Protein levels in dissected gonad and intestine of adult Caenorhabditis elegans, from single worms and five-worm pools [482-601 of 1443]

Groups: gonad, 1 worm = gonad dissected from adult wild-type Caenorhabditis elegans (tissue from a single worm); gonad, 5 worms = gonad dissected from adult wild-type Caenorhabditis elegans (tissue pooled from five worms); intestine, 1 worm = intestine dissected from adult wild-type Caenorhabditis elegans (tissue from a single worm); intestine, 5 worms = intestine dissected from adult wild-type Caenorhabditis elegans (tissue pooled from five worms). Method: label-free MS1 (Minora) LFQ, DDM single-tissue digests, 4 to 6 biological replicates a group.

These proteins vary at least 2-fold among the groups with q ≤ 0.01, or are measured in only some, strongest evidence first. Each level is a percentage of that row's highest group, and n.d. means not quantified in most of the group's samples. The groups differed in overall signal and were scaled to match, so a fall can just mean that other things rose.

* rbm-39 RNA Binding Motif protein homolog | gonad, 1 worm = 60, gonad, 5 worms = 100, intestine, 1 worm = n.d., intestine, 5 worms = 10
* exos-3 Ribosomal RNA-processing protein 40 | gonad, 1 worm = 91, gonad, 5 worms = 100, intestine, 1 worm = n.d., intestine, 5 worms = 10
* mpk-1 Mitogen-activated protein kinase mpk-1 | gonad, 1 worm = 100, gonad, 5 worms = 88, intestine, 1 worm = n.d., intestine, 5 worms = 9
* grd-5 Ground-like domain-containing protein | gonad, 1 worm = 14, gonad, 5 worms = 5, intestine, 1 worm = 100, intestine, 5 worms = 25
* B0035.13 Lipase_3 domain-containing protein | gonad, 1 worm = n.d., gonad, 5 worms = 4, intestine, 1 worm = 100, intestine, 5 worms = n.d.
* nucl-1 Nucleolin homolog 1 | gonad, 1 worm = 100, gonad, 5 worms = 93, intestine, 1 worm = 20, intestine, 5 worms = 27
* gst-36 Probable glutathione S-transferase gst-36 | gonad, 1 worm = 12, gonad, 5 worms = 8, intestine, 1 worm = 82, intestine, 5 worms = 100
* T20B12.3 Uncharacterized protein T20B12.3 | gonad, 1 worm = 100, gonad, 5 worms = 76, intestine, 1 worm = n.d., intestine, 5 worms = 11
* rpb-4 RPOL4c domain-containing protein | gonad, 1 worm = 100, gonad, 5 worms = 40, intestine, 1 worm = n.d., intestine, 5 worms = 7
* rbm-22 Pre-mRNA-splicing factor RBM22 | gonad, 1 worm = 85, gonad, 5 worms = 100, intestine, 1 worm = n.d., intestine, 5 worms = 8
* CELE_T23G7.3 G-patch domain-containing protein | gonad, 1 worm = 100, gonad, 5 worms = 96, intestine, 1 worm = n.d., intestine, 5 worms = 13
* rpl-28 Large ribosomal subunit protein eL28 | gonad, 1 worm = 52, gonad, 5 worms = 59, intestine, 1 worm = 18, intestine, 5 worms = 100
* hmg-3 FACT complex subunit ssrp1-B | gonad, 1 worm = 59, gonad, 5 worms = 100, intestine, 1 worm = n.d., intestine, 5 worms = 9
* CELE_Y71F9AL.9 CUE domain-containing protein | gonad, 1 worm = 23, gonad, 5 worms = 24, intestine, 1 worm = 100, intestine, 5 worms = 93
* acs-14 Fatty Acid CoA Synthetase family | gonad, 1 worm = 9, gonad, 5 worms = 12, intestine, 1 worm = 52, intestine, 5 worms = 100
* prp-19 Pre-mRNA-processing factor 19 | gonad, 1 worm = 77, gonad, 5 worms = 100, intestine, 1 worm = 14, intestine, 5 worms = 20
* prp-31 U4/U6 small nuclear ribonucleoprotein Prp31 | gonad, 1 worm = 72, gonad, 5 worms = 100, intestine, 1 worm = 11, intestine, 5 worms = 29
* prp-17 WD_REPEATS_REGION domain-containing protein | gonad, 1 worm = 73, gonad, 5 worms = 100, intestine, 1 worm = n.d., intestine, 5 worms = 6
* CELE_ZK430.7 DDB1- and CUL4-associated factor 13 | gonad, 1 worm = 100, gonad, 5 worms = 86, intestine, 1 worm = n.d., intestine, 5 worms = 12
* atln-1 GB1/RHD3-type G domain-containing protein | gonad, 1 worm = 21, gonad, 5 worms = 21, intestine, 1 worm = 100, intestine, 5 worms = 92
* his-1 Histone H4 | gonad, 1 worm = 100, gonad, 5 worms = 53, intestine, 1 worm = 15, intestine, 5 worms = 15
* snr-6 Probable small nuclear ribonucleoprotein E | gonad, 1 worm = 100, gonad, 5 worms = 92, intestine, 1 worm = 20, intestine, 5 worms = 18
* zwl-1 Protein zwilch homolog | gonad, 1 worm = 62, gonad, 5 worms = 100, intestine, 1 worm = n.d., intestine, 5 worms = 6
* pro-3 Protein SDA1 homolog | gonad, 1 worm = 90, gonad, 5 worms = 100, intestine, 1 worm = n.d., intestine, 5 worms = 9
* vab-10 GAR domain-containing protein | gonad, 1 worm = 5, gonad, 5 worms = 10, intestine, 1 worm = 32, intestine, 5 worms = 100
* maoc-1 MAO-C-like dehydratase domain | gonad, 1 worm = 26, gonad, 5 worms = 13, intestine, 1 worm = 100, intestine, 5 worms = 89
* sel-1 S5 DRBM domain-containing protein | gonad, 1 worm = n.d., gonad, 5 worms = 10, intestine, 1 worm = 94, intestine, 5 worms = 100
* F09B12.3 Putative phospholipase B-like 2 | gonad, 1 worm = 9, gonad, 5 worms = 10, intestine, 1 worm = 77, intestine, 5 worms = 100
* mct-2 MFS domain-containing protein | gonad, 1 worm = 75, gonad, 5 worms = 100, intestine, 1 worm = 33, intestine, 5 worms = 10
* npp-24 Protein npp-24 | gonad, 1 worm = 78, gonad, 5 worms = 100, intestine, 1 worm = n.d., intestine, 5 worms = 6
* wago-1 Argonaute protein wago-1 | gonad, 1 worm = 91, gonad, 5 worms = 100, intestine, 1 worm = n.d., intestine, 5 worms = 8
* rme-2 EGF-like domain-containing protein | gonad, 1 worm = 26, gonad, 5 worms = 100, intestine, 1 worm = n.d., intestine, 5 worms = 4
* twf-2 TWinFilin actin binding protein homolog | gonad, 1 worm = 9, gonad, 5 worms = 10, intestine, 1 worm = 100, intestine, 5 worms = 87
* tac-1 Transforming acid coiled-coil-containing protein 1 | gonad, 1 worm = 75, gonad, 5 worms = 100, intestine, 1 worm = n.d., intestine, 5 worms = 10
* egl-4 cGMP-dependent protein kinase egl-4 | gonad, 1 worm = 8, gonad, 5 worms = 21, intestine, 1 worm = 100, intestine, 5 worms = 100
* cdc-73 Cell division cycle protein 73 | gonad, 1 worm = 66, gonad, 5 worms = 100, intestine, 1 worm = n.d., intestine, 5 worms = 7
* sec-61.b Protein transport protein Sec61 subunit beta | gonad, 1 worm = 19, gonad, 5 worms = 20, intestine, 1 worm = 91, intestine, 5 worms = 100
* cpr-5 Cathepsin B-like cysteine proteinase 5 | gonad, 1 worm = 24, gonad, 5 worms = 15, intestine, 1 worm = 97, intestine, 5 worms = 100
* skih-2 SKI (Yeast SuperKIller) Helicase homolog | gonad, 1 worm = 31, gonad, 5 worms = 100, intestine, 1 worm = n.d., intestine, 5 worms = 5
* nol-10 NUC153 domain-containing protein | gonad, 1 worm = 100, gonad, 5 worms = 100, intestine, 1 worm = n.d., intestine, 5 worms = 8
* coq-8 Atypical kinase coq-8, mitochondrial | gonad, 1 worm = 10, gonad, 5 worms = 21, intestine, 1 worm = 41, intestine, 5 worms = 100
* agxt-1 Alanine--glyoxylate aminotransferase | gonad, 1 worm = 12, gonad, 5 worms = 8, intestine, 1 worm = 97, intestine, 5 worms = 100
* sut-2 Zinc finger CCCH domain-containing protein 14 | gonad, 1 worm = 72, gonad, 5 worms = 100, intestine, 1 worm = n.d., intestine, 5 worms = 7
* F09E5.3 Putative deoxyribose-phosphate aldolase | gonad, 1 worm = 27, gonad, 5 worms = 20, intestine, 1 worm = 78, intestine, 5 worms = 100
* clec-209 C-type lectin domain-containing protein | gonad, 1 worm = n.d., gonad, 5 worms = 9, intestine, 1 worm = 100, intestine, 5 worms = 76
* vha-20 Vacuolar H ATPase | gonad, 1 worm = 14, gonad, 5 worms = 27, intestine, 1 worm = 100, intestine, 5 worms = 82
* C29H12.2 TPT domain-containing protein | gonad, 1 worm = 9, gonad, 5 worms = 7, intestine, 1 worm = 100, intestine, 5 worms = 27
* glh-3 ATP-dependent RNA helicase glh-3 | gonad, 1 worm = 91, gonad, 5 worms = 100, intestine, 1 worm = n.d., intestine, 5 worms = 12
* wdr-46 WD repeat-containing protein 46 | gonad, 1 worm = 100, gonad, 5 worms = 98, intestine, 1 worm = n.d., intestine, 5 worms = 11
* rsl-24D1 Probable ribosome biogenesis protein RLP24 | gonad, 1 worm = 100, gonad, 5 worms = 70, intestine, 1 worm = 17, intestine, 5 worms = 31
* ZK795.3 Brix domain-containing protein ZK795.3 | gonad, 1 worm = 100, gonad, 5 worms = 90, intestine, 1 worm = n.d., intestine, 5 worms = 12
* CELE_Y41D4B.11 DUF1014-domain-containing protein | gonad, 1 worm = 92, gonad, 5 worms = 100, intestine, 1 worm = n.d., intestine, 5 worms = 12
* rnp-3 RNP (RRM RNA binding domain) containing | gonad, 1 worm = 100, gonad, 5 worms = 91, intestine, 1 worm = 19, intestine, 5 worms = 33
* htz-1 Histone H2A.V | gonad, 1 worm = 100, gonad, 5 worms = 57, intestine, 1 worm = 14, intestine, 5 worms = 22
* CELE_W09D10.4 Protein phosphatase | gonad, 1 worm = 10, gonad, 5 worms = 59, intestine, 1 worm = 29, intestine, 5 worms = 100
* ppfr-2 Protein Phosphatase Four Regulatory subunit | gonad, 1 worm = 31, gonad, 5 worms = 100, intestine, 1 worm = n.d., intestine, 5 worms = 7
* CELE_F30A10.9 PINc domain-containing protein | gonad, 1 worm = 81, gonad, 5 worms = 100, intestine, 1 worm = n.d., intestine, 5 worms = 7
* CELE_D2030.2 ATP-dependent Clp protease ATP-binding subunit clpX-like, mitochondrial | gonad, 1 worm = 6, gonad, 5 worms = 38, intestine, 1 worm = 21, intestine, 5 worms = 100
* unc-43 Calcium/calmodulin-dependent protein kinase type II | gonad, 1 worm = n.d., gonad, 5 worms = 8, intestine, 1 worm = 36, intestine, 5 worms = 100
* rpb-6 Probable DNA-directed RNA polymerases I, II, and III subunit RPABC2 | gonad, 1 worm = 54, gonad, 5 worms = 100, intestine, 1 worm = 9, intestine, 5 worms = 30
* sart-1 SNU (Yeast Small NUclear ribonucleoprotein associated) homolog | gonad, 1 worm = 76, gonad, 5 worms = 100, intestine, 1 worm = n.d., intestine, 5 worms = 10
* dim-1 Disorganized muscle protein 1 | gonad, 1 worm = 100, gonad, 5 worms = 68, intestine, 1 worm = n.d., intestine, 5 worms = 6
* krr-1 KRR1 small subunit processome component | gonad, 1 worm = 88, gonad, 5 worms = 100, intestine, 1 worm = n.d., intestine, 5 worms = 8
* CELE_ZK858.6 Transmembrane 9 superfamily member | gonad, 1 worm = n.d., gonad, 5 worms = 11, intestine, 1 worm = 76, intestine, 5 worms = 100
* hach-1 3-hydroxyisobutyryl-CoA hydrolase, mitochondrial | gonad, 1 worm = 15, gonad, 5 worms = 15, intestine, 1 worm = 100, intestine, 5 worms = 74
* edc-3 DFDF domain-containing protein | gonad, 1 worm = 66, gonad, 5 worms = 100, intestine, 1 worm = n.d., intestine, 5 worms = 8
* CELE_Y61A9LA.10 Bms1-type G domain-containing protein | gonad, 1 worm = 72, gonad, 5 worms = 100, intestine, 1 worm = n.d., intestine, 5 worms = 10
* gas-1 Probable NADH dehydrogenase [ubiquinone] iron-sulfur protein 2, mitochondrial | gonad, 1 worm = 21, gonad, 5 worms = 20, intestine, 1 worm = 87, intestine, 5 worms = 100
* fecl-1 FErroChelatase-Like | gonad, 1 worm = n.d., gonad, 5 worms = 8, intestine, 1 worm = 26, intestine, 5 worms = 100
* lsm-8 U6 snRNA-associated Sm-like protein LSm8 | gonad, 1 worm = 93, gonad, 5 worms = 100, intestine, 1 worm = 14, intestine, 5 worms = 23
* men-1 Malic enzyme | gonad, 1 worm = 19, gonad, 5 worms = 19, intestine, 1 worm = 75, intestine, 5 worms = 100
* retr-1 Retrotransposon-like protein 1 | gonad, 1 worm = 100, gonad, 5 worms = 96, intestine, 1 worm = n.d., intestine, 5 worms = 11
* prp-21 Pre-RNA processing 21 | gonad, 1 worm = 97, gonad, 5 worms = 100, intestine, 1 worm = n.d., intestine, 5 worms = 14
* ctc-1 Cytochrome c oxidase subunit 1 | gonad, 1 worm = 24, gonad, 5 worms = 17, intestine, 1 worm = 100, intestine, 5 worms = 58
* mrps-25 Small ribosomal subunit protein mS25 | gonad, 1 worm = 92, gonad, 5 worms = 100, intestine, 1 worm = 14, intestine, 5 worms = 63
* CELE_Y45F10D.7 WD_REPEATS_REGION domain-containing protein | gonad, 1 worm = 100, gonad, 5 worms = 94, intestine, 1 worm = n.d., intestine, 5 worms = 12
* rpoa-2 DNA-directed RNA polymerase I subunit RPA2 homolog | gonad, 1 worm = 98, gonad, 5 worms = 100, intestine, 1 worm = n.d., intestine, 5 worms = 11
* F27D4.1 Probable electron transfer flavoprotein subunit alpha, mitochondrial | gonad, 1 worm = 22, gonad, 5 worms = 21, intestine, 1 worm = 100, intestine, 5 worms = 96
* oatr-1 Probable ornithine aminotransferase, mitochondrial | gonad, 1 worm = 21, gonad, 5 worms = 17, intestine, 1 worm = 98, intestine, 5 worms = 100
* C03H5.3 SRF-dependent transcription regulation-associated protein | gonad, 1 worm = 92, gonad, 5 worms = 100, intestine, 1 worm = n.d., intestine, 5 worms = 14
* snu-13 Small nuclear ribonucleoprotein associated homolog 13 | gonad, 1 worm = 100, gonad, 5 worms = 89, intestine, 1 worm = 20, intestine, 5 worms = 37
* pho-14 Intestinal acid PHOsphatase | gonad, 1 worm = 13, gonad, 5 worms = 21, intestine, 1 worm = 80, intestine, 5 worms = 100
* Y39B6A.33 Ribosome biogenesis protein NOP53 | gonad, 1 worm = 100, gonad, 5 worms = 77, intestine, 1 worm = 24, intestine, 5 worms = 15
* iff-2 Eukaryotic translation initiation factor 5A-2 | gonad, 1 worm = 21, gonad, 5 worms = 17, intestine, 1 worm = 100, intestine, 5 worms = 91
* CELE_Y49F6B.2 Fcf2 domain-containing protein | gonad, 1 worm = 100, gonad, 5 worms = 83, intestine, 1 worm = n.d., intestine, 5 worms = 9
* natc-1 Protein MAK10 homolog | gonad, 1 worm = 9, gonad, 5 worms = 100, intestine, 1 worm = n.d., intestine, 5 worms = n.d.
* emr-1 Emerin homolog 1 | gonad, 1 worm = 86, gonad, 5 worms = 100, intestine, 1 worm = 17, intestine, 5 worms = 31
* ebp-2 Microtubule End Binding Protein | gonad, 1 worm = 54, gonad, 5 worms = 100, intestine, 1 worm = n.d., intestine, 5 worms = 12
* plp-1 Transcriptional activator plp-1 | gonad, 1 worm = 100, gonad, 5 worms = 96, intestine, 1 worm = 23, intestine, 5 worms = 24
* C52B9.4 GOST seven transmembrane domain-containing protein | gonad, 1 worm = n.d., gonad, 5 worms = 10, intestine, 1 worm = 57, intestine, 5 worms = 100
* lias-1 Lipoyl synthase, mitochondrial | gonad, 1 worm = 10, gonad, 5 worms = 44, intestine, 1 worm = 25, intestine, 5 worms = 100
* pcp-2 Prolyl Carboxy Peptidase like | gonad, 1 worm = n.d., gonad, 5 worms = n.d., intestine, 1 worm = 100, intestine, 5 worms = 11
* CELE_F49D11.10 WD_REPEATS_REGION domain-containing protein | gonad, 1 worm = 100, gonad, 5 worms = 92, intestine, 1 worm = n.d., intestine, 5 worms = 13
* erp-44.1 Thioredoxin domain-containing protein | gonad, 1 worm = 18, gonad, 5 worms = 25, intestine, 1 worm = 87, intestine, 5 worms = 100
* B0001.4 Probable uridine-cytidine kinase | gonad, 1 worm = 94, gonad, 5 worms = 100, intestine, 1 worm = n.d., intestine, 5 worms = 12
* sart-3 Spliceosome associated factor 3, U4/U6 recycling protein | gonad, 1 worm = 69, gonad, 5 worms = 100, intestine, 1 worm = n.d., intestine, 5 worms = 12
* cdc-5l Cell Division Cycle related | gonad, 1 worm = 80, gonad, 5 worms = 100, intestine, 1 worm = n.d., intestine, 5 worms = 10
* nol-16 Nucleolar protein 16 | gonad, 1 worm = 100, gonad, 5 worms = 81, intestine, 1 worm = n.d., intestine, 5 worms = 11
* C27F2.4 Methyltransferase BUD23 | gonad, 1 worm = 73, gonad, 5 worms = 100, intestine, 1 worm = n.d., intestine, 5 worms = 9
* mrp-4 Multidrug resistance-associated protein 1 | gonad, 1 worm = 12, gonad, 5 worms = 11, intestine, 1 worm = 56, intestine, 5 worms = 100
* csr-1 Piwi domain-containing protein | gonad, 1 worm = 100, gonad, 5 worms = 96, intestine, 1 worm = 24, intestine, 5 worms = 19
* mrps-34 Mitochondrial Ribosomal Protein, Small | gonad, 1 worm = 98, gonad, 5 worms = 100, intestine, 1 worm = 12, intestine, 5 worms = 57
* nos-3 Nanos-type domain-containing protein | gonad, 1 worm = 86, gonad, 5 worms = 100, intestine, 1 worm = n.d., intestine, 5 worms = 12
* sql-1 Suppressor of gpa-3QL dye-filling defect | gonad, 1 worm = n.d., gonad, 5 worms = 8, intestine, 1 worm = 100, intestine, 5 worms = 88
* C47B2.2 Uracil phosphoribosyltransferase homolog | gonad, 1 worm = 81, gonad, 5 worms = 100, intestine, 1 worm = n.d., intestine, 5 worms = 18
* F44E2.8 Uncharacterized protein F44E2.8 | gonad, 1 worm = 100, gonad, 5 worms = 99, intestine, 1 worm = n.d., intestine, 5 worms = 12
* C43E11.9 60S ribosome subunit biogenesis protein NIP7 homolog | gonad, 1 worm = 100, gonad, 5 worms = 84, intestine, 1 worm = 19, intestine, 5 worms = 30
* prp-9 Matrin-type domain-containing protein | gonad, 1 worm = 84, gonad, 5 worms = 100, intestine, 1 worm = n.d., intestine, 5 worms = 17
* prg-1 Piwi-like protein | gonad, 1 worm = 81, gonad, 5 worms = 100, intestine, 1 worm = n.d., intestine, 5 worms = 14
* pyr-1 Multifunctional protein pyr-1 | gonad, 1 worm = 19, gonad, 5 worms = 27, intestine, 1 worm = 85, intestine, 5 worms = 100
* maph-1.2 Microtubule-Associated Protein Homolog | gonad, 1 worm = 85, gonad, 5 worms = 100, intestine, 1 worm = 14, intestine, 5 worms = 21
* npp-7 Nuclear Pore complex Protein | gonad, 1 worm = 95, gonad, 5 worms = 100, intestine, 1 worm = n.d., intestine, 5 worms = 18
* cpz-1 Cathepsin Z-1 | gonad, 1 worm = 17, gonad, 5 worms = 13, intestine, 1 worm = 100, intestine, 5 worms = 64
* apg-1 AP-1 complex subunit gamma | gonad, 1 worm = 13, gonad, 5 worms = 11, intestine, 1 worm = 100, intestine, 5 worms = 77
* lpd-6 Brix domain-containing protein | gonad, 1 worm = 100, gonad, 5 worms = 75, intestine, 1 worm = n.d., intestine, 5 worms = 20
* smr-1 SMN (Survival of Motor Neuron protein) Related | gonad, 1 worm = 99, gonad, 5 worms = 100, intestine, 1 worm = n.d., intestine, 5 worms = 14
* adr-1 A-to-I RNA editing regulator adr-1 | gonad, 1 worm = 96, gonad, 5 worms = 100, intestine, 1 worm = n.d., intestine, 5 worms = 18
* hacl-1 2-HydroxyAcyl-CoA Lyase 1 | gonad, 1 worm = 12, gonad, 5 worms = 10, intestine, 1 worm = 88, intestine, 5 worms = 100
* map-2 Methionine aminopeptidase 2 | gonad, 1 worm = 100, gonad, 5 worms = 90, intestine, 1 worm = 20, intestine, 5 worms = 37
* mrpl-41 Large ribosomal subunit protein mL41 | gonad, 1 worm = 93, gonad, 5 worms = 100, intestine, 1 worm = 16, intestine, 5 worms = 66